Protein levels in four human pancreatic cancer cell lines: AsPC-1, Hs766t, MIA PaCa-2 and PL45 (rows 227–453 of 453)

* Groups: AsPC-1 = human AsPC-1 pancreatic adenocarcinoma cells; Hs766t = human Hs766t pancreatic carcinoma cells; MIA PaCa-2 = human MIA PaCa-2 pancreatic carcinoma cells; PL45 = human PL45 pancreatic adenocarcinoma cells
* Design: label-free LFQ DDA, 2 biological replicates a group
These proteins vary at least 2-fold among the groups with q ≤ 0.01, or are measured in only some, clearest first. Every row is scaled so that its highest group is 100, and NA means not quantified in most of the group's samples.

SCP2: AsPC-1 = 75, Hs766t = 100, MIA PaCa-2 = 35, PL45 = 81; RAB7A: AsPC-1 = 64, Hs766t = 73, MIA PaCa-2 = 38, PL45 = 100; MYL12A/MYL12B: AsPC-1 = 88, Hs766t = 100, MIA PaCa-2 = 41, PL45 = 70; YWHAE: AsPC-1 = 65, Hs766t = 51, MIA PaCa-2 = 100, PL45 = 33; UGGT1: AsPC-1 = 89, Hs766t = 73, MIA PaCa-2 = 22, PL45 = 100; LPP: AsPC-1 = 55, Hs766t = 26, MIA PaCa-2 = 39, PL45 = 100; RNPEP: AsPC-1 = 100, Hs766t = 84, MIA PaCa-2 = 31, PL45 = 55; VASP: AsPC-1 = 100, Hs766t = 43, MIA PaCa-2 = 61, PL45 = 31; TALDO1: AsPC-1 = 96, Hs766t = 100, MIA PaCa-2 = 44, PL45 = 51; UFL1: AsPC-1 = 53, Hs766t = 100, MIA PaCa-2 = 48, PL45 = 32; YWHAG: AsPC-1 = 100, Hs766t = 64, MIA PaCa-2 = 69, PL45 = 35; LGALS1: AsPC-1 = 43, Hs766t = 93, MIA PaCa-2 = 100, PL45 = 46; DNAJB1: AsPC-1 = 52, Hs766t = 32, MIA PaCa-2 = 100, PL45 = 94; EIF2A: AsPC-1 = 28, Hs766t = 86, MIA PaCa-2 = 42, PL45 = 100; TLN1: AsPC-1 = 100, Hs766t = 92, MIA PaCa-2 = 53, PL45 = 41; LMAN2: AsPC-1 = 100, Hs766t = 57, MIA PaCa-2 = 33, PL45 = 72; NUDC: AsPC-1 = 68, Hs766t = 100, MIA PaCa-2 = 71, PL45 = 34; YWHAQ: AsPC-1 = 58, Hs766t = 40, MIA PaCa-2 = 100, PL45 = 69; RPL24: AsPC-1 = 40, Hs766t = 100, MIA PaCa-2 = 81, PL45 = 87; CAPNS1: AsPC-1 = 100, Hs766t = 81, MIA PaCa-2 = 39, PL45 = 69; NDUFS1: AsPC-1 = 100, Hs766t = 93, MIA PaCa-2 = 47, PL45 = 32; PPA2: AsPC-1 = 100, Hs766t = 53, MIA PaCa-2 = 27, PL45 = 36; PARK7: AsPC-1 = 64, Hs766t = 100, MIA PaCa-2 = 74, PL45 = 37; ZC3HAV1: AsPC-1 = 51, Hs766t = 100, MIA PaCa-2 = 28, PL45 = 59; NAP1L1: AsPC-1 = 41, Hs766t = 79, MIA PaCa-2 = 47, PL45 = 100; PRDX5: AsPC-1 = 100, Hs766t = 98, MIA PaCa-2 = 38, PL45 = 45; DNAJA1: AsPC-1 = 40, Hs766t = 100, MIA PaCa-2 = 51, PL45 = 42; ERLIN2: AsPC-1 = 100, Hs766t = 92, MIA PaCa-2 = 31, PL45 = 49; CANX: AsPC-1 = 65, Hs766t = 98, MIA PaCa-2 = 36, PL45 = 100.
PDCD6IP: AsPC-1 = 100, Hs766t = 73, MIA PaCa-2 = 56, PL45 = 33; DNM2: AsPC-1 = 100, Hs766t = 30, MIA PaCa-2 = 61, PL45 = 44; CHCHD2/CHCHD2P9: AsPC-1 = 100, Hs766t = 37, MIA PaCa-2 = 42, PL45 = 31; AIP: AsPC-1 = 100, Hs766t = 86, MIA PaCa-2 = 37, PL45 = 73; METAP2: AsPC-1 = 100, Hs766t = 34, MIA PaCa-2 = 30, PL45 = 72; PSAP: AsPC-1 = 100, Hs766t = 54, MIA PaCa-2 = 48, PL45 = 37; RALB: AsPC-1 = 100, Hs766t = 47, MIA PaCa-2 = 25, PL45 = 58; COX4I1: AsPC-1 = 100, Hs766t = 96, MIA PaCa-2 = 40, PL45 = 77; ACTN1: AsPC-1 = 25, Hs766t = 67, MIA PaCa-2 = 52, PL45 = 100; ATP5F1A: AsPC-1 = 100, Hs766t = 97, MIA PaCa-2 = 64, PL45 = 45; RPL14: AsPC-1 = 40, Hs766t = 86, MIA PaCa-2 = 100, PL45 = 78; SORD: AsPC-1 = 38, Hs766t = 51, MIA PaCa-2 = 68, PL45 = 100; NAA15: AsPC-1 = 35, Hs766t = 66, MIA PaCa-2 = 100, PL45 = 52; UCHL5: AsPC-1 = 34, Hs766t = 100, MIA PaCa-2 = 73, PL45 = 45; RUFY1: AsPC-1 = 100, Hs766t = 51, MIA PaCa-2 = 59, PL45 = 30; LRRC47: AsPC-1 = 52, Hs766t = 100, MIA PaCa-2 = 66, PL45 = 39; MIF: AsPC-1 = 68, Hs766t = 66, MIA PaCa-2 = 100, PL45 = 37; DDX21: AsPC-1 = 33, Hs766t = 63, MIA PaCa-2 = 69, PL45 = 100; PRMT5: AsPC-1 = 33, Hs766t = 63, MIA PaCa-2 = 100, PL45 = 40; CSRP1: AsPC-1 = 90, Hs766t = 100, MIA PaCa-2 = 33, PL45 = 69; SERPINB6: AsPC-1 = 52, Hs766t = 40, MIA PaCa-2 = 100, PL45 = 83; ACTR3: AsPC-1 = 100, Hs766t = 77, MIA PaCa-2 = 47, PL45 = 44; ARF4: AsPC-1 = 85, Hs766t = 100, MIA PaCa-2 = 38, PL45 = 61; NUDT5: AsPC-1 = 100, Hs766t = 65, MIA PaCa-2 = 82, PL45 = 41; CCAR2: AsPC-1 = 85, Hs766t = 69, MIA PaCa-2 = 100, PL45 = 29; ATP5F1C: AsPC-1 = 100, Hs766t = 84, MIA PaCa-2 = 57, PL45 = 37; ANP32E: AsPC-1 = 79, Hs766t = 32, MIA PaCa-2 = 100, PL45 = 98; DBNL: AsPC-1 = 100, Hs766t = 68, MIA PaCa-2 = 35, PL45 = 49; KHDRBS1: AsPC-1 = 80, Hs766t = 53, MIA PaCa-2 = 100, PL45 = 33.
GCN1: AsPC-1 = 80, Hs766t = 43, MIA PaCa-2 = 59, PL45 = 100; VDAC1: AsPC-1 = 100, Hs766t = 71, MIA PaCa-2 = 40, PL45 = 60; NPM1: AsPC-1 = 48, Hs766t = 42, MIA PaCa-2 = 100, PL45 = 67; CNPY2: AsPC-1 = 78, Hs766t = 100, MIA PaCa-2 = 36, PL45 = 48; SHMT2: AsPC-1 = 100, Hs766t = 42, MIA PaCa-2 = 60, PL45 = 49; C1QBP: AsPC-1 = 51, Hs766t = 56, MIA PaCa-2 = 100, PL45 = 35; HNRNPUL2: AsPC-1 = 100, Hs766t = 41, MIA PaCa-2 = 44, PL45 = 44; RCC2: AsPC-1 = 40, Hs766t = 49, MIA PaCa-2 = 100, PL45 = 57; CMPK1: AsPC-1 = 100, Hs766t = 88, MIA PaCa-2 = 53, PL45 = 41; POFUT1: AsPC-1 = 36, Hs766t = 100, MIA PaCa-2 = 39, PL45 = 48; TPT1: AsPC-1 = 42, Hs766t = 100, MIA PaCa-2 = 34, PL45 = 46; EZR: AsPC-1 = 100, Hs766t = 44, MIA PaCa-2 = 56, PL45 = 72; HNRNPC: AsPC-1 = 76, Hs766t = 46, MIA PaCa-2 = 100, PL45 = 84; RBM4: AsPC-1 = 51, Hs766t = 35, MIA PaCa-2 = 79, PL45 = 100; PFKL: AsPC-1 = 74, Hs766t = 70, MIA PaCa-2 = 100, PL45 = 37; CNDP2: AsPC-1 = 100, Hs766t = 40, MIA PaCa-2 = 70, PL45 = 78; ERP29: AsPC-1 = 100, Hs766t = 53, MIA PaCa-2 = 36, PL45 = 86; H1-5: AsPC-1 = 37, Hs766t = 93, MIA PaCa-2 = 100, PL45 = 42; TRAP1: AsPC-1 = 100, Hs766t = 76, MIA PaCa-2 = 54, PL45 = 47; ALDH18A1: AsPC-1 = 82, Hs766t = 100, MIA PaCa-2 = 41, PL45 = 54; DDAH1: AsPC-1 = 100, Hs766t = 56, MIA PaCa-2 = 40, PL45 = 39; MT-CO2: AsPC-1 = 100, Hs766t = 64, MIA PaCa-2 = 35, PL45 = 65; CYB5B: AsPC-1 = 100, Hs766t = 53, MIA PaCa-2 = 30, PL45 = 53; UBQLN1: AsPC-1 = 41, Hs766t = 80, MIA PaCa-2 = 100, PL45 = 90; THBS1: AsPC-1 = 37, Hs766t = 47, MIA PaCa-2 = 60, PL45 = 100; EIF3J: AsPC-1 = 34, Hs766t = 39, MIA PaCa-2 = 81, PL45 = 100; DDX18: AsPC-1 = 64, Hs766t = 35, MIA PaCa-2 = 100, PL45 = 81; RPS6: AsPC-1 = 45, Hs766t = 100, MIA PaCa-2 = 97, PL45 = 82; CLIC1: AsPC-1 = 93, Hs766t = 48, MIA PaCa-2 = 48, PL45 = 100.
STRAP: AsPC-1 = 40, Hs766t = 70, MIA PaCa-2 = 100, PL45 = 90; GRN: AsPC-1 = 100, Hs766t = 50, MIA PaCa-2 = 31, PL45 = 46; H2BC9/H2BC18/H2BC13/…: AsPC-1 = 100, Hs766t = 43, MIA PaCa-2 = 97, PL45 = 76; SEPTIN11: AsPC-1 = 67, Hs766t = 100, MIA PaCa-2 = 32, PL45 = 36; ADAM10: AsPC-1 = 100, Hs766t = 57, MIA PaCa-2 = 31, PL45 = 69; UQCRB: AsPC-1 = 88, Hs766t = 100, MIA PaCa-2 = 39, PL45 = 52; TXNDC17: AsPC-1 = 100, Hs766t = 93, MIA PaCa-2 = 93, PL45 = 43; RAB6A: AsPC-1 = 64, Hs766t = 100, MIA PaCa-2 = 33, PL45 = 85; G3BP1: AsPC-1 = 44, Hs766t = 96, MIA PaCa-2 = 80, PL45 = 100; HSP90AA1: AsPC-1 = 52, Hs766t = 47, MIA PaCa-2 = 100, PL45 = 73; NUTF2: AsPC-1 = 34, Hs766t = 59, MIA PaCa-2 = 67, PL45 = 100; PDLIM7: AsPC-1 = 90, Hs766t = 35, MIA PaCa-2 = 59, PL45 = 100; HNRNPF: AsPC-1 = 100, Hs766t = 56, MIA PaCa-2 = 60, PL45 = 37; ECHS1: AsPC-1 = 100, Hs766t = 55, MIA PaCa-2 = 47, PL45 = 49; SEC61A1: AsPC-1 = 79, Hs766t = 100, MIA PaCa-2 = 36, PL45 = 75; HPRT1: AsPC-1 = 69, Hs766t = 45, MIA PaCa-2 = 100, PL45 = 38; PGAM5: AsPC-1 = 76, Hs766t = 35, MIA PaCa-2 = 60, PL45 = 100; YWHAB: AsPC-1 = 87, Hs766t = 100, MIA PaCa-2 = 55, PL45 = 49; LDHA: AsPC-1 = 100, Hs766t = 66, MIA PaCa-2 = 47, PL45 = 47; AIFM1: AsPC-1 = 76, Hs766t = 91, MIA PaCa-2 = 100, PL45 = 44; PPM1G: AsPC-1 = 67, Hs766t = 41, MIA PaCa-2 = 100, PL45 = 84; GART: AsPC-1 = 54, Hs766t = 46, MIA PaCa-2 = 100, PL45 = 47; ABHD14B: AsPC-1 = 100, Hs766t = 47, MIA PaCa-2 = 46, PL45 = 43; SUCLG2: AsPC-1 = 73, Hs766t = 36, MIA PaCa-2 = 68, PL45 = 100; PGK1: AsPC-1 = 100, Hs766t = 59, MIA PaCa-2 = 57, PL45 = 47; OPA1: AsPC-1 = 51, Hs766t = 55, MIA PaCa-2 = 100, PL45 = 36; PCYT1A: AsPC-1 = 46, Hs766t = 36, MIA PaCa-2 = 100, PL45 = 70; COX5A: AsPC-1 = 100, Hs766t = 87, MIA PaCa-2 = 41, PL45 = 69; NCBP1: AsPC-1 = 40, Hs766t = 44, MIA PaCa-2 = 100, PL45 = 85.
MACROH2A1: AsPC-1 = 100, Hs766t = 46, MIA PaCa-2 = 44, PL45 = 62; TRIP10: AsPC-1 = 80, Hs766t = 34, MIA PaCa-2 = 68, PL45 = 100; AHNAK: AsPC-1 = 100, Hs766t = 71, MIA PaCa-2 = 50, PL45 = 89; GSS: AsPC-1 = 91, Hs766t = 100, MIA PaCa-2 = 51, PL45 = 43; CSE1L: AsPC-1 = 42, Hs766t = 100, MIA PaCa-2 = 71, PL45 = 77; FHL2: AsPC-1 = 100, Hs766t = 71, MIA PaCa-2 = 45, PL45 = 91; RSL1D1: AsPC-1 = 59, Hs766t = 46, MIA PaCa-2 = 100, PL45 = 92; ILF3: AsPC-1 = 60, Hs766t = 46, MIA PaCa-2 = 100, PL45 = 77; PDHB: AsPC-1 = 100, Hs766t = 92, MIA PaCa-2 = 44, PL45 = 52; GORASP2: AsPC-1 = 70, Hs766t = 100, MIA PaCa-2 = 36, PL45 = 60; S100A6: AsPC-1 = 100, Hs766t = 37, MIA PaCa-2 = 49, PL45 = 33; COPE: AsPC-1 = 51, Hs766t = 100, MIA PaCa-2 = 39, PL45 = 53; HNRNPL: AsPC-1 = 75, Hs766t = 47, MIA PaCa-2 = 100, PL45 = 81; PEPD: AsPC-1 = 62, Hs766t = 53, MIA PaCa-2 = 100, PL45 = 39; ARPC3: AsPC-1 = 100, Hs766t = 74, MIA PaCa-2 = 52, PL45 = 43; ACOT9: AsPC-1 = 72, Hs766t = 100, MIA PaCa-2 = 80, PL45 = 43; VAPA: AsPC-1 = 45, Hs766t = 39, MIA PaCa-2 = 36, PL45 = 100; ITPA: AsPC-1 = 100, Hs766t = 67, MIA PaCa-2 = 45, PL45 = 42; RALY: AsPC-1 = 100, Hs766t = 57, MIA PaCa-2 = 56, PL45 = 44; TPM3: AsPC-1 = 100, Hs766t = 84, MIA PaCa-2 = 47, PL45 = 62; THOP1: AsPC-1 = 43, Hs766t = 67, MIA PaCa-2 = 100, PL45 = 50; LSM6: AsPC-1 = 100, Hs766t = 35, MIA PaCa-2 = 61, PL45 = 66; DCTPP1: AsPC-1 = 42, Hs766t = 39, MIA PaCa-2 = 59, PL45 = 100; PSMD5: AsPC-1 = 38, Hs766t = 100, MIA PaCa-2 = 73, PL45 = 77; ACTR1A: AsPC-1 = 59, Hs766t = 100, MIA PaCa-2 = 42, PL45 = 66; FUS: AsPC-1 = 61, Hs766t = 46, MIA PaCa-2 = 100, PL45 = 85; MAT2B: AsPC-1 = 100, Hs766t = 86, MIA PaCa-2 = 76, PL45 = 44; TXNRD1: AsPC-1 = 100, Hs766t = 49, MIA PaCa-2 = 48, PL45 = 71; APRT: AsPC-1 = 80, Hs766t = 69, MIA PaCa-2 = 48, PL45 = 100.
GLOD4: AsPC-1 = 100, Hs766t = 42, MIA PaCa-2 = 91, PL45 = 41; USP7: AsPC-1 = 100, Hs766t = 42, MIA PaCa-2 = 43, PL45 = 56; HARS1: AsPC-1 = 72, Hs766t = 100, MIA PaCa-2 = 63, PL45 = 46; NUDCD2: AsPC-1 = 49, Hs766t = 41, MIA PaCa-2 = 100, PL45 = 56; EIF1AX/EIF1AY: AsPC-1 = 41, Hs766t = 77, MIA PaCa-2 = 100, PL45 = 75; LACTB2: AsPC-1 = 92, Hs766t = 100, MIA PaCa-2 = 41, PL45 = 91; SMC3: AsPC-1 = 100, Hs766t = 49, MIA PaCa-2 = 40, PL45 = 86; RPA1: AsPC-1 = 45, Hs766t = 39, MIA PaCa-2 = 100, PL45 = 37; ATP5PF: AsPC-1 = 92, Hs766t = 100, MIA PaCa-2 = 78, PL45 = 49; YARS1: AsPC-1 = 70, Hs766t = 100, MIA PaCa-2 = 82, PL45 = 48; PARP1: AsPC-1 = 48, Hs766t = 47, MIA PaCa-2 = 100, PL45 = 59; HNRNPD: AsPC-1 = 73, Hs766t = 46, MIA PaCa-2 = 100, PL45 = 94; FKBP4: AsPC-1 = 50, Hs766t = 48, MIA PaCa-2 = 100, PL45 = 95; RAC1/RAC3: AsPC-1 = 89, Hs766t = 87, MIA PaCa-2 = 47, PL45 = 100; ANXA7: AsPC-1 = 90, Hs766t = 100, MIA PaCa-2 = 45, PL45 = 94; TBCA: AsPC-1 = 56, Hs766t = 43, MIA PaCa-2 = 100, PL45 = 81; ANP32A: AsPC-1 = 64, Hs766t = 49, MIA PaCa-2 = 80, PL45 = 100; EPHA2: AsPC-1 = 43, Hs766t = 100, MIA PaCa-2 = 58, PL45 = 53; CAPZA1: AsPC-1 = 67, Hs766t = 100, MIA PaCa-2 = 64, PL45 = 48; NUP93: AsPC-1 = 44, Hs766t = 91, MIA PaCa-2 = 86, PL45 = 100; NASP: AsPC-1 = 40, Hs766t = 53, MIA PaCa-2 = 100, PL45 = 61; CARS1: AsPC-1 = 88, Hs766t = 100, MIA PaCa-2 = 37, PL45 = 64; COPG1: AsPC-1 = 74, Hs766t = 100, MIA PaCa-2 = 47, PL45 = 75; CTBP1: AsPC-1 = 90, Hs766t = 45, MIA PaCa-2 = 54, PL45 = 100; TCERG1: AsPC-1 = 49, Hs766t = 39, MIA PaCa-2 = 100, PL45 = 64; HSD17B10: AsPC-1 = 62, Hs766t = 100, MIA PaCa-2 = 46, PL45 = 66; ATXN2L: AsPC-1 = 50, Hs766t = 47, MIA PaCa-2 = 100, PL45 = 83; CNN2: AsPC-1 = 49, Hs766t = 100, MIA PaCa-2 = 74, PL45 = 54; PRDX6: AsPC-1 = 49, Hs766t = 46, MIA PaCa-2 = 100, PL45 = 57.
EIF5: AsPC-1 = 64, Hs766t = 47, MIA PaCa-2 = 100, PL45 = 71; CYFIP1: AsPC-1 = 100, Hs766t = 53, MIA PaCa-2 = 44, PL45 = 61; ADK: AsPC-1 = 43, Hs766t = 68, MIA PaCa-2 = 41, PL45 = 100; IARS2: AsPC-1 = 100, Hs766t = 49, MIA PaCa-2 = 56, PL45 = 53; ABCD3: AsPC-1 = 100, Hs766t = 61, MIA PaCa-2 = 52, PL45 = 41; SFXN1: AsPC-1 = 100, Hs766t = 46, MIA PaCa-2 = 57, PL45 = 82; ATP5PO: AsPC-1 = 100, Hs766t = 89, MIA PaCa-2 = 65, PL45 = 46; DARS2: AsPC-1 = 100, Hs766t = 45, MIA PaCa-2 = 90, PL45 = 50; MTPN: AsPC-1 = 42, Hs766t = 71, MIA PaCa-2 = 66, PL45 = 100; DNM1L: AsPC-1 = 76, Hs766t = 73, MIA PaCa-2 = 100, PL45 = 47; API5: AsPC-1 = 55, Hs766t = 46, MIA PaCa-2 = 65, PL45 = 100; ST13/ST13P4/ST13P5: AsPC-1 = 49, Hs766t = 100, MIA PaCa-2 = 93, PL45 = 73; ATP5PD: AsPC-1 = 89, Hs766t = 100, MIA PaCa-2 = 47, PL45 = 72; ACTR2: AsPC-1 = 100, Hs766t = 79, MIA PaCa-2 = 48, PL45 = 48; SSB: AsPC-1 = 59, Hs766t = 47, MIA PaCa-2 = 100, PL45 = 67; VDAC3: AsPC-1 = 72, Hs766t = 100, MIA PaCa-2 = 61, PL45 = 44; ELAVL1: AsPC-1 = 70, Hs766t = 50, MIA PaCa-2 = 100, PL45 = 90; ADH5: AsPC-1 = 100, Hs766t = 72, MIA PaCa-2 = 91, PL45 = 49; COPB1: AsPC-1 = 88, Hs766t = 100, MIA PaCa-2 = 47, PL45 = 61; RPS5: AsPC-1 = 45, Hs766t = 60, MIA PaCa-2 = 79, PL45 = 100; PPP2R2A: AsPC-1 = 86, Hs766t = 78, MIA PaCa-2 = 100, PL45 = 46; CDK1: AsPC-1 = 45, Hs766t = 87, MIA PaCa-2 = 53, PL45 = 100; LUC7L3: AsPC-1 = 54, Hs766t = 47, MIA PaCa-2 = 100, PL45 = 91; NUP153: AsPC-1 = 48, Hs766t = 41, MIA PaCa-2 = 50, PL45 = 100; SPR: AsPC-1 = 100, Hs766t = 66, MIA PaCa-2 = 56, PL45 = 45; TECR: AsPC-1 = 62, Hs766t = 45, MIA PaCa-2 = 47, PL45 = 100; TIMM13: AsPC-1 = 100, Hs766t = 84, MIA PaCa-2 = 82, PL45 = 48; NDUFS3: AsPC-1 = 60, Hs766t = 100, MIA PaCa-2 = 56, PL45 = 45; CALU: AsPC-1 = 46, Hs766t = 100, MIA PaCa-2 = 52, PL45 = 67.
TPD52L2: AsPC-1 = 100, Hs766t = 94, MIA PaCa-2 = 48, PL45 = 60; SUMO1: AsPC-1 = 78, Hs766t = 46, MIA PaCa-2 = 94, PL45 = 100; RPL19: AsPC-1 = 44, Hs766t = 89, MIA PaCa-2 = 90, PL45 = 100; BAG6: AsPC-1 = 58, Hs766t = 60, MIA PaCa-2 = 46, PL45 = 100; PPP1R14B: AsPC-1 = 57, Hs766t = 100, MIA PaCa-2 = 47, PL45 = 57; SNRNP70: AsPC-1 = 62, Hs766t = 48, MIA PaCa-2 = 100, PL45 = 63; DHX15: AsPC-1 = 56, Hs766t = 45, MIA PaCa-2 = 56, PL45 = 100; AFG3L2: AsPC-1 = 79, Hs766t = 100, MIA PaCa-2 = 62, PL45 = 44; ARPC1B: AsPC-1 = 100, Hs766t = 67, MIA PaCa-2 = 42, PL45 = 54; NUP50: AsPC-1 = 50, Hs766t = 43, MIA PaCa-2 = 46, PL45 = 100; DCTN1: AsPC-1 = 63, Hs766t = 100, MIA PaCa-2 = 44, PL45 = 82; RPL23: AsPC-1 = 46, Hs766t = 61, MIA PaCa-2 = 83, PL45 = 100; PSMD6: AsPC-1 = 45, Hs766t = 95, MIA PaCa-2 = 100, PL45 = 86; STAU1: AsPC-1 = 49, Hs766t = 100, MIA PaCa-2 = 57, PL45 = 52; NACA: AsPC-1 = 50, Hs766t = 67, MIA PaCa-2 = 76, PL45 = 100; TMED9: AsPC-1 = 96, Hs766t = 87, MIA PaCa-2 = 49, PL45 = 100; PEBP1: AsPC-1 = 97, Hs766t = 50, MIA PaCa-2 = 100, PL45 = 59; RPL18A: AsPC-1 = 49, Hs766t = 67, MIA PaCa-2 = 68, PL45 = 100; PSMD13: AsPC-1 = 50, Hs766t = 79, MIA PaCa-2 = 65, PL45 = 100; DYNC1LI2: AsPC-1 = 50, Hs766t = 67, MIA PaCa-2 = 100, PL45 = 57; ARF6: AsPC-1 = 50, Hs766t = 50, MIA PaCa-2 = 65, PL45 = 100; SEPHS1: AsPC-1 = 93, Hs766t = 50, MIA PaCa-2 = 100, PL45 = 50; MAP2K2: AsPC-1 = 49, Hs766t = 55, MIA PaCa-2 = 100, PL45 = 81; QDPR: AsPC-1 = 51, Hs766t = 49, MIA PaCa-2 = 100, PL45 = 85.